Proteomes of mouse cortical and medullary thymic epithelial cells, with and without β5t

Cortical (cTEC) and medullary (mTEC) thymic epithelial cells were sorted by flow cytometry from mice carrying a keratin 5 promoter-driven cyclin D1 transgene, which enlarges the thymic epithelial compartment and yields enough cells for proteomics. A third group was cTECs from the same transgenic background lacking β5t (Psmb11). β5t is the cTEC-specific catalytic subunit of the thymoproteasome and is needed for efficient positive selection of CD8+ T cells. The ten samples were labelled with isobaric tags and pooled, so all three groups were measured together.

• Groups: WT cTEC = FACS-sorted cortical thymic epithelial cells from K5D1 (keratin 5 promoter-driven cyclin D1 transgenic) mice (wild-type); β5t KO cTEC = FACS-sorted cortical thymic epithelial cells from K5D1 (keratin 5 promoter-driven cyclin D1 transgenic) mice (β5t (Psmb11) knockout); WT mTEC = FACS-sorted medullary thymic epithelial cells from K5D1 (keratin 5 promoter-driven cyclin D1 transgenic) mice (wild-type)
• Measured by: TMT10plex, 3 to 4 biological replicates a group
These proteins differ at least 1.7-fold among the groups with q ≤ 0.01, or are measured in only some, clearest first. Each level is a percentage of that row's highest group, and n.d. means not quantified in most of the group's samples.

Ctsh (Pro-cathepsin H): WT cTEC = 16, β5t KO cTEC = 14, WT mTEC = 100; Gsta2 (Glutathione S-transferase A2): WT cTEC = 17, β5t KO cTEC = 15, WT mTEC = 100; Kynu (Kynureninase): WT cTEC = 14, β5t KO cTEC = 14, WT mTEC = 100; Serpinb1a (Leukocyte elastase inhibitor A): WT cTEC = 23, β5t KO cTEC = 24, WT mTEC = 100; Krt19 (Keratin, type I cytoskeletal 19): WT cTEC = 20, β5t KO cTEC = 22, WT mTEC = 100; Gnat3 (Guanine nucleotide-binding protein G(t) subunit alpha-3): WT cTEC = 23, β5t KO cTEC = 22, WT mTEC = 100; Fabp6 (Gastrotropin): WT cTEC = 27, β5t KO cTEC = 22, WT mTEC = 100; Rptn (Repetin): WT cTEC = 21, β5t KO cTEC = 23, WT mTEC = 100; Syt1 (Synaptotagmin-1): WT cTEC = 25, β5t KO cTEC = 25, WT mTEC = 100; Il4i1 (L-amino-acid oxidase): WT cTEC = 23, β5t KO cTEC = 24, WT mTEC = 100; Ctss (Cathepsin S): WT cTEC = 24, β5t KO cTEC = 26, WT mTEC = 100; Reg3g (Regenerating islet-derived protein 3-gamma): WT cTEC = 21, β5t KO cTEC = 23, WT mTEC = 100; Cyp2a5 (Cytochrome P450 2A5): WT cTEC = 25, β5t KO cTEC = 26, WT mTEC = 100; Chil4 (Chitinase-like protein 4): WT cTEC = 26, β5t KO cTEC = 25, WT mTEC = 100; Fam3d (Protein FAM3D): WT cTEC = 27, β5t KO cTEC = 24, WT mTEC = 100; Trpm5 (Transient receptor potential cation channel subfamily M member 5): WT cTEC = 27, β5t KO cTEC = 26, WT mTEC = 100; Fscn1 (Fascin): WT cTEC = 27, β5t KO cTEC = 28, WT mTEC = 100; Myh14 (Myosin-14): WT cTEC = 26, β5t KO cTEC = 28, WT mTEC = 100; Cybb (NADPH oxidase 2): WT cTEC = 28, β5t KO cTEC = 33, WT mTEC = 100.
Krt20 (Keratin, type I cytoskeletal 20): WT cTEC = 26, β5t KO cTEC = 25, WT mTEC = 100; Cd83 (CD83 antigen): WT cTEC = 100, β5t KO cTEC = 80, WT mTEC = 28; Ctsz (Cathepsin Z): WT cTEC = 30, β5t KO cTEC = 34, WT mTEC = 100; Atp2a3 (Sarcoplasmic/endoplasmic reticulum calcium ATPase 3): WT cTEC = 29, β5t KO cTEC = 31, WT mTEC = 100; Dclk1 (Serine/threonine-protein kinase DCLK1): WT cTEC = 32, β5t KO cTEC = 31, WT mTEC = 100; Clic6 (Chloride intracellular channel protein 6): WT cTEC = 33, β5t KO cTEC = 27, WT mTEC = 100; Ckmt1 (Creatine kinase U-type, mitochondrial): WT cTEC = 28, β5t KO cTEC = 29, WT mTEC = 100; Mapk13 (Mitogen-activated protein kinase 13): WT cTEC = 33, β5t KO cTEC = 46, WT mTEC = 100; Gsta1 (Glutathione S-transferase A1): WT cTEC = 31, β5t KO cTEC = 31, WT mTEC = 100; Alox15 (Polyunsaturated fatty acid lipoxygenase ALOX15): WT cTEC = 31, β5t KO cTEC = 34, WT mTEC = 100; Kctd12 (BTB/POZ domain-containing protein KCTD12): WT cTEC = 34, β5t KO cTEC = 38, WT mTEC = 100; Ces2c (Acylcarnitine hydrolase): WT cTEC = 36, β5t KO cTEC = 33, WT mTEC = 100; Enpep (Glutamyl aminopeptidase): WT cTEC = 89, β5t KO cTEC = 100, WT mTEC = 35; Tdh (L-threonine 3-dehydrogenase, mitochondrial): WT cTEC = 34, β5t KO cTEC = 41, WT mTEC = 100; Soat2 (Sterol O-acyltransferase 2): WT cTEC = 37, β5t KO cTEC = 36, WT mTEC = 100; Psme2 (Proteasome activator complex subunit 2): WT cTEC = 42, β5t KO cTEC = 37, WT mTEC = 100; Ptges (Prostaglandin E synthase): WT cTEC = 37, β5t KO cTEC = 38, WT mTEC = 100; Sting1 (Stimulator of interferon genes protein): WT cTEC = 39, β5t KO cTEC = 43, WT mTEC = 100.

Most of the proteins that differ are highest in mTECs, including the tuft-cell chemosensory machinery (Gnat3, Trpm5, Dclk1), keratins 19 and 20, and tissue-restricted antigens such as Fabp6, Reg3g and Fam3d that medullary cells express to tolerize T cells. CD83, which cortical epithelium uses to stabilize MHC class II, is highest in wild-type cTECs and stays high without β5t. Isobaric-tag ratios are compressed, so the true differences between cell types are likely larger than the percentages suggest.